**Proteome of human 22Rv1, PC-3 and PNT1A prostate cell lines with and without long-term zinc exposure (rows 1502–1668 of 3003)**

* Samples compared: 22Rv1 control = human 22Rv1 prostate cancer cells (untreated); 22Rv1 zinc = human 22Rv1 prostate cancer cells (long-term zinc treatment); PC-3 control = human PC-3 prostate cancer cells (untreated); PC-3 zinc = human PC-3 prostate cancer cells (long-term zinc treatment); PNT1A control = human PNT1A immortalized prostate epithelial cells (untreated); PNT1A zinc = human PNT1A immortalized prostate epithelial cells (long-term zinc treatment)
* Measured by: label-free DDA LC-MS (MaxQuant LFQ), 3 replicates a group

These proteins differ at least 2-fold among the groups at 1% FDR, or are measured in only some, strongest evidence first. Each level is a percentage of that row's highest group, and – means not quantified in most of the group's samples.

Gene	Description	22Rv1 control	22Rv1 zinc	PC-3 control	PC-3 zinc	PNT1A control	PNT1A zinc
C2CD5	C2 domain-containing protein 5	99	100	21	22	39	41
FDXR	NADPH:adrenodoxin oxidoreductase, mitochondrial	30	39	87	36	81	100
TNKS1BP1	182 kDa tankyrase-1-binding protein	45	47	62	100	70	45
SKIC3	Superkiller complex protein 3	33	35	98	83	100	78
SMAP2	Stromal membrane-associated protein 2	34	33	100	33	24	50
UBE2H	Ubiquitin-conjugating enzyme E2 H	45	51	34	100	67	60
F8W031	DUF3456 domain-containing protein	99	100	77	75	57	41
SULT1A1/SULT1A2	Sulfotransferase 1A1	–	–	–	11	100	64
ZSWIM8	Zinc finger SWIM domain-containing protein 8	–	–	77	100	18	32
AARSD1	Alanyl-tRNA editing protein Aarsd1	74	100	36	30	52	46
CTDSPL	CTD small phosphatase-like protein	73	100	25	29	29	25
SLC27A3	Long-chain fatty acid transport protein 3	86	100	–	39	27	18
CHAMP1	Chromosome alignment-maintaining phosphoprotein 1	100	68	43	35	74	70
H1-1	Histone H1.1	–	–	–	–	100	24
MIA2	Melanoma inhibitory activity protein 2	97	96	45	100	34	34
CLPTM1L	Lipid scramblase CLPTM1L	40	52	50	100	99	61
MRTFB	Myocardin-related transcription factor B	43	24	42	72	100	82
LRRC40	Leucine-rich repeat-containing protein 40	53	40	36	34	84	100
UBA5	Ubiquitin-like modifier-activating enzyme 5	100	97	40	76	43	62
SMAD5/SMAD1	Mothers against decapentaplegic homolog 5	43	27	29	–	100	84
TUBB4A	Tubulin beta-4A chain	41	38	99	28	97	100
UFD1	Ubiquitin recognition factor in ER-associated degradation protein 1	48	41	57	48	92	100
USP8	Ubiquitin carboxyl-terminal hydrolase 8	–	–	62	26	88	100
TSR1	Pre-rRNA-processing protein TSR1 homolog	40	46	54	100	56	79
PLEKHF1	Pleckstrin homology domain-containing family F member 1	51	100	63	41	31	29
TSTD1	Thiosulfate:glutathione sulfurtransferase	88	100	–	–	13	23
MON2	Protein MON2 homolog	100	83	44	52	45	40
KPNA3	Importin subunit alpha-4	31	47	60	68	100	64
STBD1	Starch-binding domain-containing protein 1	58	100	26	45	16	33
ATP6V1A	V-type proton ATPase catalytic subunit A	97	100	42	43	58	62
TCAF2	TRPM8 channel-associated factor 2	–	–	17	100	–	–
MAL2	Protein MAL2	44	100	26	60	–	–
REPS1	RalBP1-associated Eps domain-containing protein 1	100	82	35	61	68	64
PRIM2	DNA primase large subunit	28	23	25	24	99	100
SEC23A	Protein transport protein Sec23A	45	42	100	80	92	78
TTC9C	Tetratricopeptide repeat protein 9C	30	34	100	77	76	93
TAF7	Transcription initiation factor TFIID subunit 7	36	30	20	15	80	100
ATP5PF	ATP synthase peripheral stalk subunit F6, mitochondrial	91	100	45	56	37	30
BCS1L	Mitochondrial chaperone BCS1	72	75	80	100	28	43
ACOT9	Acyl-coenzyme A thioesterase 9, mitochondrial	–	–	100	69	41	62
SCML2	Sex comb on midleg-like protein 2	75	100	46	21	56	34
SEPTIN6	Septin-6	–	21	100	39	67	78
CNOT6L/CNOT6	CCR4-NOT transcription complex subunit 6-like	86	64	39	35	100	57
CEP41	Centrosomal protein of 41 kDa	23	13	100	67	79	85
ACLY	ATP-citrate synthase	91	80	41	42	82	100
TBCB	Tubulin-folding cofactor B	79	100	51	36	68	88
MARS1	Methionine--tRNA ligase, cytoplasmic	55	57	81	100	44	47
SEC24A	Protein transport protein Sec24A	54	52	36	50	88	100
RCL1	RNA 3'-terminal phosphate cyclase-like protein	68	75	100	99	33	47
SRP54	Signal recognition particle subunit SRP54	62	40	100	89	63	81
H1-10	Histone H1.10	95	90	33	32	100	67
ERP44	Endoplasmic reticulum resident protein 44	93	100	37	61	48	54
NFIX	Nuclear factor 1 X-type	100	56	47	32	36	19
LEO1	RNA polymerase-associated protein LEO1	100	88	37	42	74	68
GCDH	Glutaryl-CoA dehydrogenase, mitochondrial	40	37	56	45	100	77
ME2	NAD-dependent malic enzyme, mitochondrial	96	100	55	64	35	49
EML3	Echinoderm microtubule-associated protein-like 3	–	23	100	73	29	34
UXT	Protein UXT	47	39	66	100	32	48
AGL	Glycogen debranching enzyme	100	93	45	69	57	36
DNAJC10	DnaJ homolog subfamily C member 10	48	39	77	100	50	34
ALDOA	Fructose-bisphosphate aldolase A	46	40	69	54	68	100
DBR1	Lariat debranching enzyme	100	44	18	28	74	62
CAMSAP2	Calmodulin-regulated spectrin-associated protein 2	36	26	100	52	78	50
RTF1	RNA polymerase-associated protein RTF1 homolog	72	56	53	32	100	66
ATP1B1	Sodium/potassium-transporting ATPase subunit beta-1	51	33	37	100	72	50
FKBP3	Peptidyl-prolyl cis-trans isomerase FKBP3	71	48	83	100	95	95
SLC35E1	Solute carrier family 35 member E1	36	34	72	100	98	39
YARS1	Tyrosine--tRNA ligase, cytoplasmic	63	100	87	64	31	33
PGM5	Phosphoglucomutase-like protein 5	–	–	100	26	–	–
RTTN	Rotatin	81	96	100	–	60	12
PLBD2	Putative phospholipase B-like 2	67	65	31	37	84	100
MARCHF5	E3 ubiquitin-protein ligase MARCHF5	100	97	94	84	31	54
DHX30	ATP-dependent RNA helicase DHX30	100	66	78	55	39	42
PPP3CB	Serine/threonine-protein phosphatase 2B catalytic subunit beta isoform	–	–	100	42	–	14
LAMTOR3	Ragulator complex protein LAMTOR3	84	100	38	50	59	30
PGLS	6-phosphogluconolactonase	78	92	100	85	55	46
HS2ST1	Heparan sulfate 2-O-sulfotransferase 1	28	65	34	48	100	61
ABCE1	ATP-binding cassette sub-family E member 1	53	61	100	72	48	41
MMUT	Methylmalonyl-CoA mutase, mitochondrial	100	74	33	43	46	51
CHD1L	Chromodomain-helicase-DNA-binding protein 1-like	100	72	42	33	51	85
RILPL1	RILP-like protein 1	92	100	59	25	28	39
MTDH	Protein LYRIC	91	85	97	100	50	43
ATPAF1	ATP synthase mitochondrial F1 complex assembly factor 1	100	72	42	24	50	63
SPRYD4	SPRY domain-containing protein 4	100	94	63	62	29	35
RAD23B	UV excision repair protein RAD23 homolog B	56	47	40	44	100	61
PIK3R2	Phosphatidylinositol 3-kinase regulatory subunit beta	84	100	92	84	48	28
PI4K2A	Phosphatidylinositol 4-kinase type 2-alpha	16	48	67	58	74	100
AP2A1	AP-2 complex subunit alpha-1	48	46	100	70	68	82
GSTK1	Glutathione S-transferase kappa 1	45	70	46	100	38	48
ALDH18A1	Delta-1-pyrroline-5-carboxylate synthase	100	89	45	55	68	68
HMBS	Porphobilinogen deaminase	100	87	81	96	38	57
UQCRQ	Cytochrome b-c1 complex subunit 8	98	100	36	55	56	51
PDXDC1	Pyridoxal-dependent decarboxylase domain-containing protein 1	57	100	22	36	48	47
NIPSNAP1	Protein NipSnap homolog 1	96	100	43	48	39	52
NOSIP	Nitric oxide synthase-interacting protein	34	43	77	77	100	97
PPIL4	Peptidyl-prolyl cis-trans isomerase-like 4	54	37	19	22	100	55
GPRC5A	Retinoic acid-induced protein 3	–	–	24	100	21	24
DYNC1LI1	Cytoplasmic dynein 1 light intermediate chain 1	75	63	100	76	38	41
LIG3	DNA ligase 3	100	88	42	38	77	71
NVL	Nuclear valosin-containing protein-like	100	78	25	28	50	44
EDF1	Endothelial differentiation-related factor 1	47	53	49	39	100	68
LYPLA2	Acyl-protein thioesterase 2	61	59	100	84	38	42
VMA22	Vacuolar ATPase assembly protein VMA22	32	36	56	100	37	22
CENPV	Centromere protein V	100	90	–	–	33	53
UBA1	Ubiquitin-like modifier-activating enzyme 1	58	54	100	55	46	51
LZTFL1	Leucine zipper transcription factor-like protein 1	82	100	50	56	39	45
ETFA	Electron transfer flavoprotein subunit alpha, mitochondrial	100	100	39	44	42	57
ANKRD28	Serine/threonine-protein phosphatase 6 regulatory ankyrin repeat subunit A	95	100	85	83	27	60
CST3	Cystatin-C	39	100	46	43	–	24
CTNNAL1	Alpha-catulin	27	43	43	29	100	99
PCYOX1	Prenylcysteine oxidase 1	36	36	38	40	100	59
SMPDL3B	Acid sphingomyelinase-like phosphodiesterase 3b	54	24	–	100	–	–
EPHX1	Epoxide hydrolase 1	42	41	44	54	100	100
RDX	Radixin	45	47	92	75	100	78
PYCR3	Pyrroline-5-carboxylate reductase 3	31	40	100	84	41	47
CD151	CD151 antigen	22	100	82	50	41	46
CMTR1	Cap-specific mRNA (nucleoside-2'-O-)-methyltransferase 1	41	42	43	45	100	89
ATOX1	Copper transport protein ATOX1	36	20	62	56	66	100
ANP32E	Acidic leucine-rich nuclear phosphoprotein 32 family member E	100	72	36	45	64	42
SDF4	45 kDa calcium-binding protein	62	73	75	100	31	30
GYS1	Glycogen [starch] synthase, muscle	100	99	57	54	33	53
ROCK1	Rho-associated protein kinase 1	80	71	100	44	30	38
KRI1	Protein KRI1 homolog	36	33	100	91	38	35
DLG5	Disks large homolog 5	–	–	100	82	18	26
GTF3C1	General transcription factor 3C polypeptide 1	99	62	39	33	100	77
PHKA1	Phosphorylase b kinase regulatory subunit alpha, skeletal muscle isoform	39	45	99	100	35	34
ATP6V1H	V-type proton ATPase subunit H	100	96	55	37	79	94
RIMOC1	RAB7A-interacting MON1-CCZ1 complex subunit 1	33	36	41	35	100	55
ACADM	Medium-chain specific acyl-CoA dehydrogenase, mitochondrial	97	100	39	53	41	43
EEF1B2	Elongation factor 1-beta	51	57	92	100	37	51
SPAG1	Sperm-associated antigen 1	34	–	79	100	36	37
RAB23	Ras-related protein Rab-23	35	43	83	63	100	80
ACSS2	Acetyl-coenzyme A synthetase, cytoplasmic	45	38	65	100	38	41
MOB1A/MOB1B	MOB kinase activator 1A	47	53	50	41	100	94
BCAR3	Breast cancer anti-estrogen resistance protein 3	–	–	100	21	–	–
DDX59	Probable ATP-dependent RNA helicase DDX59	100	61	29	35	33	35
EHHADH	Peroxisomal bifunctional enzyme	–	–	100	61	16	19
SERPINB6	Serpin B6	91	43	100	91	65	71
COLEC12	Collectin-12	35	20	–	–	100	14
LAMTOR5	Ragulator complex protein LAMTOR5	89	100	31	39	55	36
LRRFIP1	Leucine-rich repeat flightless-interacting protein 1	44	38	81	100	66	91
GUK1	Guanylate kinase	63	80	100	79	40	32
IMPACT	Protein IMPACT	75	100	37	33	28	24
BCKDHA	2-oxoisovalerate dehydrogenase subunit alpha, mitochondrial	100	100	54	36	52	63
MTCH1	Mitochondrial carrier homolog 1	25	31	33	45	79	100
PCLAF	PCNA-associated factor	23	–	–	–	100	86
TCEAL4	Transcription elongation factor A protein-like 4	98	78	30	43	99	100
TPM3	Tropomyosin alpha-3 chain	46	41	92	100	78	80
ARFIP1	Arfaptin-1	86	100	50	66	64	40
ECE1	Endothelin-converting enzyme 1	–	49	65	38	100	59
A0A096LPI6		100	97	65	81	43	41
RELCH	RAB11-binding protein RELCH	100	91	83	57	39	45
PTPMT1	Phosphatidylglycerophosphatase and protein-tyrosine phosphatase 1	100	82	55	59	16	46
CTSD	Cathepsin D	36	100	45	96	37	35
CAST	Calpastatin	39	45	57	62	100	55
MOSPD2	Motile sperm domain-containing protein 2	23	45	50	50	69	100
UBA2	SUMO-activating enzyme subunit 2	61	47	48	43	89	100
PALM2AKAP2	PALM2-AKAP2 fusion protein	27	17	62	58	56	100
DERL1	Derlin-1	37	38	92	100	78	54
AP1M1	AP-1 complex subunit mu-1	47	44	75	59	100	74
COMMD3	COMM domain-containing protein 3	92	100	45	31	59	58
GBA2	Non-lysosomal glucosylceramidase	28	20	100	37	84	49
ERP29	Endoplasmic reticulum resident protein 29	100	95	55	45	84	47
CD2BP2	CD2 antigen cytoplasmic tail-binding protein 2	68	70	34	48	100	94
UFC1	Ubiquitin-fold modifier-conjugating enzyme 1	100	56	47	41	35	30
BLMH	Bleomycin hydrolase	94	58	41	39	100	96
LIMA1	LIM domain and actin-binding protein 1	37	33	52	100	56	50